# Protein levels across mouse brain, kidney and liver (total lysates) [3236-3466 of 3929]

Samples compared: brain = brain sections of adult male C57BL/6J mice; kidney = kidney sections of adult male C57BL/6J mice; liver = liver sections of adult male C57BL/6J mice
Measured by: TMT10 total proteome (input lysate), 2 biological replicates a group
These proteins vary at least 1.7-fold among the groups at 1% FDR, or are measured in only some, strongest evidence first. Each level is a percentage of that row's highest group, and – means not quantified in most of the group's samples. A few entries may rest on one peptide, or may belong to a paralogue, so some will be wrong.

Cltb: brain = 100, kidney = 42, liver = 99; Rasgrf1: brain = 100, kidney = 41, liver = 62; Sec31a: brain = 48, kidney = 60, liver = 100; Snx19: brain = 100, kidney = 42, liver = 44; Stip1: brain = 100, kidney = 45, liver = 61; Frmd4a: brain = 100, kidney = 44, liver = 37; Sppl2a: brain = 37, kidney = 100, liver = 94; Dars1: brain = 49, kidney = 56, liver = 100; Slc38a10: brain = 37, kidney = 100, liver = 75; Pnpo: brain = 44, kidney = 47, liver = 100; Usp14: brain = 100, kidney = 48, liver = 88.
Hyal2: brain = 40, kidney = 100, liver = 82; Cspg4: brain = 100, kidney = 100, liver = 50; Sgk2: brain = 36, kidney = 100, liver = 73; Sidt2: brain = 40, kidney = 100, liver = 100; Gnl1: brain = 100, kidney = 47, liver = 45; Inpp5j: brain = 100, kidney = 57, liver = 41; Etf1: brain = 43, kidney = 55, liver = 100; Ric8b: brain = 100, kidney = 69, liver = 40; Capn2: brain = 100, kidney = 81, liver = 48; Cope: brain = 44, kidney = 73, liver = 100; Tm9sf1: brain = 48, kidney = 100, liver = 89.
Adck5: brain = 48, kidney = 85, liver = 100; Fam136a: brain = 43, kidney = 45, liver = 100; Vps13c: brain = 97, kidney = 50, liver = 100; Eif3a: brain = 48, kidney = 78, liver = 100; Myo5c: brain = 76, kidney = 100, liver = 39; Amdhd2: brain = 43, kidney = 100, liver = 44; Atg7: brain = 88, kidney = 45, liver = 100; Cpd: brain = 77, kidney = 100, liver = 47; Entpd3: brain = 100, kidney = 44, liver = 41; Sparc: brain = 100, kidney = 37, liver = 45; Gsn: brain = 55, kidney = 100, liver = 48.
Romo1: brain = 50, kidney = 100, liver = 47; Eef1g: brain = 54, kidney = 50, liver = 100; Ctps1: brain = 100, kidney = 84, liver = 49; Ptpra: brain = 100, kidney = 58, liver = 43; Pwp2: brain = 38, kidney = 64, liver = 100; Dock1: brain = 66, kidney = 100, liver = 49; Aga: brain = 39, kidney = 79, liver = 100; Lcmt1: brain = 100, kidney = 53, liver = 49; Camsap3: brain = 100, kidney = 56, liver = 40; H1-4: brain = 45, kidney = 100, liver = 67; Fahd1: brain = 43, kidney = 100, liver = 65.
Mccc2: brain = 42, kidney = 100, liver = 73; Snrk: brain = 100, kidney = 41, liver = 49; Vars: brain = 58, kidney = 48, liver = 100; Vps33a: brain = 100, kidney = 56, liver = 46; Ptbp3: brain = 37, kidney = 99, liver = 100; Slc11a2: brain = 86, kidney = 100, liver = 48; Bet1: brain = 40, kidney = 58, liver = 100; Nisch: brain = 100, kidney = 56, liver = 47; Zcchc6: brain = 47, kidney = 48, liver = 100; Safb2: brain = 46, kidney = 100, liver = 91; Znf22: brain = 61, kidney = 100, liver = 44.
Arhgdia: brain = 100, kidney = 90, liver = 49; Rbfox2: brain = 100, kidney = 46, liver = 54; Wdfy3: brain = 100, kidney = 61, liver = 48; Vps33b: brain = 100, kidney = 66, liver = 46; Uba2: brain = 100, kidney = 69, liver = 49; Pcyt1a: brain = 39, kidney = 100, liver = 55; Dnaja3: brain = 45, kidney = 100, liver = 88; Kpna2: brain = 42, kidney = 100, liver = 93; Stk38: brain = 38, kidney = 71, liver = 100; Ripor1: brain = 100, kidney = 71, liver = 45; Hsd17b10: brain = 44, kidney = 88, liver = 100.
Dmxl1: brain = 81, kidney = 100, liver = 48; Hp1bp3: brain = 77, kidney = 100, liver = 49; Ppp1cc: brain = 100, kidney = 64, liver = 44; Ube2n: brain = 100, kidney = 46, liver = 42; Itih3: brain = 100, kidney = 41, liver = 62; Map1s: brain = 100, kidney = 47, liver = 46; Dnajc2: brain = 48, kidney = 100, liver = 100; Yipf3: brain = 46, kidney = 86, liver = 100; Sos1: brain = 100, kidney = 45, liver = 69; Gsta4: brain = 55, kidney = 39, liver = 100; Irak4: brain = 39, kidney = 65, liver = 100.
Abl2: brain = 100, kidney = 45, liver = 53; Pdcd11: brain = 46, kidney = 74, liver = 100; Sun1: brain = 52, kidney = 100, liver = 41; Ilk: brain = 42, kidney = 100, liver = 66; Poglut3: brain = 42, kidney = 67, liver = 100; Astn2: brain = 49, kidney = 100, liver = 89; Dnpep: brain = 53, kidney = 51, liver = 100; Ei24: brain = 43, kidney = 76, liver = 100; Ndufb11: brain = 49, kidney = 100, liver = 56; Hba-a1: brain = 45, kidney = 100, liver = 91; Ehbp1: brain = 100, kidney = 45, liver = 63.
Unc93b1: brain = 43, kidney = 78, liver = 100; Pfkfb2: brain = 100, kidney = 47, liver = 43; Atg3: brain = 81, kidney = 44, liver = 100; Chm: brain = 100, kidney = 50, liver = 58; Clcn2: brain = 100, kidney = 36, liver = 57; Tnc: brain = 100, kidney = 65, liver = 47; Ola1: brain = 100, kidney = 42, liver = 93; Prpf40a: brain = 45, kidney = 94, liver = 100; Dpp3: brain = 54, kidney = 50, liver = 100; Xpnpep3: brain = 48, kidney = 84, liver = 100; Mzf1: brain = 42, kidney = 100, liver = 41.
Whsc1l1: brain = 39, kidney = 78, liver = 100; Eva1a: brain = 42, kidney = 100, liver = 74; Cmtr1: brain = 100, kidney = 49, liver = 49; Mrpl37: brain = 50, kidney = 100, liver = 94; Sugt1: brain = 100, kidney = 48, liver = 54; Ddx3y: brain = 48, kidney = 48, liver = 100; Asap2: brain = 100, kidney = 52, liver = 48; Cd82: brain = 100, kidney = 47, liver = 46; Gcn1: brain = 50, kidney = 65, liver = 100; Psmd13: brain = 66, kidney = 45, liver = 100; Slc7a8: brain = 100, kidney = 94, liver = 45.
Macf1: brain = 100, kidney = 58, liver = 50; Hspa9: brain = 44, kidney = 100, liver = 87; Taf15: brain = 42, kidney = 84, liver = 100; Aldh5a1: brain = 100, kidney = 57, liver = 51; Vcpip1: brain = 100, kidney = 42, liver = 86; Ipo7: brain = 100, kidney = 50, liver = 80; Gatd1: brain = 100, kidney = 86, liver = 44; Tpp1: brain = 47, kidney = 69, liver = 100; Ctbs: brain = 49, kidney = 100, liver = 50; Septin9: brain = 100, kidney = 48, liver = 61; Kbtbd2: brain = 100, kidney = 49, liver = 42.
Stam: brain = 100, kidney = 41, liver = 44; Glmn: brain = 100, kidney = 42, liver = 65; Wrnip1: brain = 86, kidney = 46, liver = 100; Rpl17: brain = 40, kidney = 56, liver = 100; Thop1: brain = 100, kidney = 54, liver = 51; Crlf3: brain = 100, kidney = 41, liver = 53; Rab33b: brain = 100, kidney = 67, liver = 43; Ndst1: brain = 48, kidney = 70, liver = 100; Tns3: brain = 47, kidney = 100, liver = 85; Bop1: brain = 46, kidney = 81, liver = 100; Hist2h4: brain = 43, kidney = 100, liver = 45.
Mdm1: brain = 40, kidney = 56, liver = 100; Psma7: brain = 55, kidney = 49, liver = 100; Pir: brain = 64, kidney = 36, liver = 100; Acot1: brain = 40, kidney = 100, liver = 80; Slc25a44: brain = 100, kidney = 48, liver = 93; Scrib: brain = 49, kidney = 100, liver = 70; Calcrl: brain = 41, kidney = 70, liver = 100; Dennd11: brain = 100, kidney = 38, liver = 52; Tcn2: brain = 45, kidney = 100, liver = 49; Tor1a: brain = 43, kidney = 51, liver = 100; Serhl: brain = 37, kidney = 100, liver = 47.
Gramd2b: brain = 41, kidney = 100, liver = 93; Prkar2a: brain = 100, kidney = 50, liver = 58; Kank1: brain = 41, kidney = 100, liver = 95; Emc9: brain = 40, kidney = 100, liver = 92; Letmd1: brain = 49, kidney = 100, liver = 70; Tbc1d2b: brain = 47, kidney = 99, liver = 100; Rabggtb: brain = 100, kidney = 49, liver = 54; Klhl25: brain = 40, kidney = 46, liver = 100; Scap: brain = 60, kidney = 43, liver = 100; Rplp2: brain = 42, kidney = 58, liver = 100; Gab1: brain = 100, kidney = 69, liver = 42.
Cdk6: brain = 41, kidney = 87, liver = 100; Srr: brain = 100, kidney = 40, liver = 74; Col6a5: brain = 39, kidney = 43, liver = 100; Snx6: brain = 39, kidney = 100, liver = 52; Nsun2: brain = 49, kidney = 52, liver = 100; Gbf1: brain = 50, kidney = 57, liver = 100; Nit1: brain = 47, kidney = 91, liver = 100; Nudcd3: brain = 100, kidney = 48, liver = 47; Spg20: brain = 100, kidney = 47, liver = 78; Mvd: brain = 46, kidney = 100, liver = 75; Ykt6: brain = 100, kidney = 52, liver = 45.
Acsf3: brain = 45, kidney = 100, liver = 70; Thap4: brain = 39, kidney = 100, liver = 82; Acp6: brain = 51, kidney = 100, liver = 84; Prkar1a: brain = 100, kidney = 43, liver = 57; Bccip: brain = 41, kidney = 51, liver = 100; Sdhd: brain = 38, kidney = 100, liver = 50; Fem1c: brain = 40, kidney = 100, liver = 75; Fam171a1: brain = 100, kidney = 46, liver = 43; Ywhae: brain = 100, kidney = 47, liver = 52; Vipas39: brain = 100, kidney = 65, liver = 42; Lpl: brain = 39, kidney = 100, liver = 51.
Ldha: brain = 46, kidney = 67, liver = 100; Mfap4: brain = 38, kidney = 100, liver = 53; Ssh2: brain = 100, kidney = 38, liver = 75; Cnnm2: brain = 100, kidney = 96, liver = 40; Selenoo: brain = 46, kidney = 83, liver = 100; Anxa5: brain = 51, kidney = 100, liver = 77; Fgf1: brain = 98, kidney = 100, liver = 45; Pzp: brain = 44, kidney = 93, liver = 100; Trpv2: brain = 100, kidney = 58, liver = 44; Vma21: brain = 100, kidney = 46, liver = 68; Zdhhc17: brain = 100, kidney = 50, liver = 45.
Cul5: brain = 100, kidney = 51, liver = 56; Eif3b: brain = 51, kidney = 80, liver = 100; Alox5ap: brain = 44, kidney = 83, liver = 100; Ogfod3: brain = 42, kidney = 100, liver = 86; Tbrg4: brain = 44, kidney = 59, liver = 100; Lamp1: brain = 49, kidney = 78, liver = 100; Rmdn3: brain = 51, kidney = 55, liver = 100; Dgkg: brain = 100, kidney = 40, liver = 52; Rpl31: brain = 44, kidney = 75, liver = 100; Zfr: brain = 100, kidney = 49, liver = 70; Nadk: brain = 43, kidney = 48, liver = 100.
Vps13a: brain = 100, kidney = 59, liver = 48; Vps52: brain = 100, kidney = 54, liver = 51; Etfb: brain = 42, kidney = 99, liver = 100; Carhsp1: brain = 58, kidney = 43, liver = 100; Cutc: brain = 47, kidney = 95, liver = 100; Gnai3: brain = 52, kidney = 100, liver = 52; Trim47: brain = 67, kidney = 100, liver = 40; Snx27: brain = 100, kidney = 74, liver = 51; Cdc42: brain = 98, kidney = 100, liver = 50; Lrrc16a: brain = 100, kidney = 97, liver = 41; Prps1l3: brain = 100, kidney = 44, liver = 82.
Becn1: brain = 100, kidney = 48, liver = 62; Cul2: brain = 100, kidney = 52, liver = 76; Adprh: brain = 100, kidney = 97, liver = 50; Fbxo3: brain = 86, kidney = 44, liver = 100; Tmem254: brain = 40, kidney = 44, liver = 100; Irs2: brain = 100, kidney = 49, liver = 55; Ranbp6: brain = 100, kidney = 47, liver = 59; Luzp1: brain = 100, kidney = 69, liver = 52; Rab3gap1: brain = 100, kidney = 56, liver = 50; Abcc9: brain = 44, kidney = 54, liver = 100; Tmem63b: brain = 100, kidney = 47, liver = 58.
Dpp8: brain = 100, kidney = 51, liver = 50; Paox: brain = 100, kidney = 91, liver = 50; Hnmt: brain = 55, kidney = 47, liver = 100; Ech1: brain = 47, kidney = 100, liver = 91; Rai14: brain = 50, kidney = 98, liver = 100; Arhgef2: brain = 100, kidney = 63, liver = 47; Abracl: brain = 49, kidney = 100, liver = 42; Rab3ip: brain = 50, kidney = 100, liver = 42; Hebp1: brain = 47, kidney = 43, liver = 100; Lypla2: brain = 100, kidney = 47, liver = 80; Xrcc5: brain = 43, kidney = 89, liver = 100.